# Pseudomonas putida KT2440 proteome across increasing isoprenol concentrations

Pseudomonas putida KT2440 is a soil bacterium that can use the five-carbon alcohol isoprenol (3-methyl-3-buten-1-ol) as a carbon source. Isoprenol is a candidate biofuel and platform chemical. Wild-type cells carrying the biosensor-related plasmid pTE518 were grown on glucose alone or exposed to 0.5, 1 or 2 g/L isoprenol. Isoprenol is thought to be oxidised by periplasmic alcohol dehydrogenases, and its carbon is then routed into a pathway shared with leucine breakdown.

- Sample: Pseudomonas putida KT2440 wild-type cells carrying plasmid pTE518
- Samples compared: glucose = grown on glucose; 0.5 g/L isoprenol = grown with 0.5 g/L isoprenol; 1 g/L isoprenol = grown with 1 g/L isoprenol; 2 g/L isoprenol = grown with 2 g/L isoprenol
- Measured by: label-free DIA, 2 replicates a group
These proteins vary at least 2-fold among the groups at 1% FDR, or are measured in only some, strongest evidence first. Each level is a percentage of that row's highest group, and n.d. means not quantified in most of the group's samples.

| symbol | accession | description | glucose | 0.5 g/L isoprenol | 1 g/L isoprenol | 2 g/L isoprenol |
| --- | --- | --- | --- | --- | --- | --- |
| PP_2675 | Q88JH4 | Cytochrome c-type protein | <1 | 44 | 80 | 100 |
| PP_3463 | Q88H97 | Aldehyde dehydrogenase family protein | 2 | 43 | 64 | 100 |
| PP_0129 | Q88RK0 | GGDEF domain protein | 2 | 100 | 2 | 71 |
| pedE | Q88JH5 | Quinoprotein alcohol dehydrogenase PedE | n.d. | 3 | 34 | 100 |
| PP_3122 | Q88I79 | CoA-transferase, subunit A, putative | 3 | 35 | 100 | 86 |
| PP_4065 | Q88FM4 | 3-methylcrotonyl-CoA carboxylase, beta subunit, putative | 8 | 55 | 100 | 100 |
| PP_4091 | Q88FK3 | ISPpu15, transposase Orf2 | 100 | 2 | 1 | 2 |
| PP_4063 | Q88FM6 | Long-chain-fatty-acid-CoA ligase, putative | 3 | 69 | 99 | 100 |
| PP_2680 | Q88JG9 | Aldehyde dehydrogenase family protein | 4 | 24 | 62 | 100 |
| PP_4067 | Q88FM2 | Acetyl-CoA carboxylase, biotin carboxylase, putative | 11 | 54 | 96 | 100 |
| ivd | Q88FM5 | Isovaleryl-CoA dehydrogenase | 12 | 48 | 99 | 100 |
| PP_2216 | Q88KS3 | Acyl-CoA dehydrogenase family protein | 3 | 47 | 69 | 100 |
| PP_4593 | Q88E73 | DUF465 domain-containing protein | 4 | 33 | 100 | 99 |
| PP_4017 | Q88FR6 | JmjC domain-containing protein | 5 | 9 | 87 | 100 |
| PP_3146 | Q88I55 | Oxidoreductase, putative | 100 | 95 | 5 | n.d. |
| fumC-1 | Q88PA6 | Fumarate hydratase class II | 100 | 51 | 19 | 5 |
| PP_4066 | Q88FM3 | Enoyl-CoA hydratase, putative | 15 | 56 | 85 | 100 |
| ibpA | Q88LF1 | Heat-shock protein IbpA | 11 | 59 | 100 | 62 |
| PP_4636 | Q88E32 | Beta-ketothiolase | 14 | 40 | 100 | 83 |
| PP_3108 | Q88I91 | Rhs-related protein | 100 | 8 | 15 | 6 |
| cioA | Q88E17 | Ubiquinol oxidase subunit I, cyanide insensitive | 100 | 72 | 63 | 15 |
| PP_2357 | Q88KD3 | Type 1 pili protein CsuB, putative | 12 | 100 | 89 | n.d. |
| PP_3232 | Q88HX1 | Acetyltransferase, GNAT family | 100 | 63 | 25 | 12 |
| PP_3123 | Q88I78 | CoA-transferase, subunit B, putative | 18 | 58 | 100 | 97 |
| gdhA | Q88Q23 | Glutamate dehydrogenase | 100 | 32 | 16 | 31 |
| PP_0333 | Q88R01 | Retropepsin-like aspartic endopeptidase domain-containing protein | 100 | 86 | 14 | 12 |
| catA | Q88GK8 | Catechol 1,2-dioxygenase | 100 | 72 | 30 | 16 |
| PP_4707 | Q88DW1 | OsmY-related protein | 25 | 80 | 80 | 100 |
| fadDx | Q88KS6 | Acyl-CoA ligase | 18 | 45 | 79 | 100 |
| fadAx | Q88KS4 | 3-ketoacyl-CoA thiolase | 24 | 55 | 80 | 100 |
| PP_1617 | Q88MF4 | Esterase, putative | 17 | 26 | 77 | 100 |
| PP_1741 | Q88M34 | Glycine betaine-binding protein, putative | 19 | 42 | 52 | 100 |
| PP_3234 | Q88HW9 | Heat shock protein, HSP20 family | 100 | 58 | 45 | 20 |
| PP_2686 | Q88JG3 | Transglutaminase-like superfamily domain protein | 17 | 51 | 94 | 100 |
| fadB2x | Q88KS5 | 3-hydroxyacyl-CoA dehydrogenase FadB2x | 23 | 63 | 89 | 100 |
| PP_4310 | Q88EZ0 | Hydantoin racemase, putative | 100 | 39 | 21 | 32 |
| PP_1502 | Q88MR7 | OmpA family protein | 27 | 57 | 63 | 100 |
| PP_0294 | Q88R40 | Glycine betaine/L-proline ABC transporter, ATP-binding subunit | 19 | 56 | 81 | 100 |
| PP_3126 | Q88I75 | Polysaccharide export protein, putative | 21 | 88 | 100 | 87 |
| PP_0803 | Q88PP5 | Protein secretion ABC efflux system, membrane fusion protein | 100 | 81 | 66 | 17 |
| PP_2359 | Q88KD1 | Type 1 pili subunit CsuA/B protein, putative | 20 | 46 | 47 | 100 |
| PP_4362 | Q88EU1 | HPt domain-containing protein | 23 | 88 | 100 | 83 |
| PP_0712 | Q88PY6 | ADP/GDP-polyphosphate phosphotransferase | 29 | 73 | 95 | 100 |
| PP_0103 | Q88RM6 | Cytochrome c oxidase subunit 2 | 24 | 64 | 100 | 71 |
| flhF | Q88EV9 | Flagellar biosynthetic protein FlhF | 21 | 96 | 100 | 67 |
| rpoS | Q88ME8 | RNA polymerase sigma factor RpoS | 23 | 21 | 74 | 100 |
| PP_0574 | Q88QC0 | DNA-binding response regulator, LuxR family | 26 | 100 | 94 | 71 |
| fpvA | Q88F81 | Outer membrane ferripyoverdine receptor | 100 | 78 | 38 | 24 |
| infA | P65117 | Translation initiation factor IF-1 | 27 | 49 | 81 | 100 |
| PP_3127 | Q88I74 | Exopolysaccharide transport protein, putative | 31 | 89 | 90 | 100 |
| cyoB | Q88PN6 | Cytochrome o ubiquinol oxidase, subunit I | 100 | 52 | 29 | 45 |
| ttgB | Q88N31 | Probable efflux pump membrane transporter TtgB | 30 | 40 | 55 | 100 |
| PP_4689 | Q88DX9 | Heme/hemin ABC transporter, periplasmic heme/hemin-binding protein | 100 | 60 | 40 | 28 |
| PP_3459 | Q88HA1 | Quinohemoprotein amine dehydrogenase, beta subunit | n.d. | 37 | 60 | 100 |
| csuC | Q88KC9 | Type 1 pili usher pathway chaperone CsuC | 34 | 99 | 100 | 71 |
| PP_0743 | Q88PV5 | Conserved protein with NAD(P)-binding Rossmann-fold domain | 35 | 76 | 92 | 100 |
| PP_3458 | Q88FM6 | Long-chain-fatty-acid-CoA ligase, putative | n.d. | 34 | 73 | 100 |
| PP_0168 | Q88RG2 | Surface adhesion protein, putative | 48 | 64 | 68 | 100 |
| PP_2132 | Q88L05 | Universal stress protein | 40 | 56 | 95 | 100 |
| PP_1661 | Q88MB3 | Dehydrogenase subunit, putative | 41 | 90 | 100 | 93 |
| PP_1659 | Q88MB5 | Cytochrome C | 43 | 80 | 96 | 100 |
| hemH | Q88PV4 | Ferrochelatase | 40 | 33 | 98 | 100 |
| PP_0858 | Q88PJ2 | Aminotransferase, class I | 100 | 70 | 57 | 34 |
| PP_0357 | Q88QX7 | ACT domain protein | 34 | 65 | 100 | 87 |
| PP_3787 | Q88GD7 | Beta-ketoacyl-[acyl-carrier-protein] synthase III N-terminal domain-containing protein | 100 | 55 | 39 | 57 |
| pcaD | Q88N36 | 3-oxoadipate enol-lactone hydrolase | 100 | 91 | 48 | 33 |
| phaA | Q88D23 | Poly(3-hydroxyalkanoate) polymerase 2 | 43 | 63 | 73 | 100 |
| rpsS | Q88QN1 | Small ribosomal subunit protein uS19 | 43 | 57 | 99 | 100 |
| PP_4554 | Q88EB2 | Activator of Hsp90 ATPase homologue 1/2-like C-terminal domain-containing protein | 41 | 100 | 51 | 35 |
| cyoA | Q88PN7 | Cytochrome o ubiquinol oxidase, subunit II | 100 | 55 | 37 | 44 |
| PP_4012 | Q88FS1 | Isocitrate dehydrogenase, NADP-dependent, monomeric-type | 100 | 56 | 41 | 48 |
| mmsB | Q88E02 | 3-hydroxyisobutyrate dehydrogenase | 46 | 86 | 89 | 100 |
| pqqC | Q88QV6 | Pyrroloquinoline-quinone synthase | 38 | 55 | 76 | 100 |
| proC-1 | Q88GE6 | Pyrroline-5-carboxylate reductase | 100 | 70 | 51 | 47 |
| prc | Q88M55 | Tail-specific protease prc | 45 | 84 | 100 | 96 |
| fleN | Q88EW0 | Site-determining protein | 41 | 77 | 100 | 77 |
| tolC | Q88EE6 | Agglutination protein | 49 | 67 | 73 | 100 |
| ttgA | Q88N30 | Probable efflux pump periplasmic linker TtgA | 47 | 56 | 66 | 100 |
| PP_1014 | Q88P39 | Aldose-ketose isomerase | 100 | 63 | 59 | 47 |
| PP_3135 | Q88I66 | Glycosyl transferase, putative | 46 | 86 | 100 | 88 |
| cspD | Q88FS3 | Cold-shock protein CspD | 100 | 57 | 48 | 48 |
| PP_1412 | Q88N06 | Enoyl-CoA hydratase/isomerase family protein | 48 | 100 | 94 | 77 |
| rbfA | Q88DV8 | Ribosome-binding factor A | 75 | 48 | 93 | 100 |
| PP_0127 | Q88RK2 | Thiol:disulfide interchange protein | 50 | 61 | 100 | 90 |
| parB | P0A151 | Probable chromosome-partitioning protein ParB | 100 | 72 | 54 | 50 |

The PQQ-dependent alcohol dehydrogenase PedE, the neighbouring cytochrome c protein PP_2675 and the aldehyde dehydrogenases PP_2680 and PP_3463 rise steadily with isoprenol dose. The same trend is seen in the PP_4063–PP_4067 cluster, which includes the 3-methylcrotonyl-CoA carboxylase, and in isovaleryl-CoA dehydrogenase, pointing to the leucine catabolic route. Catechol 1,2-dioxygenase, glutamate dehydrogenase and the cyanide-insensitive oxidase subunit CioA are highest in glucose-grown cells.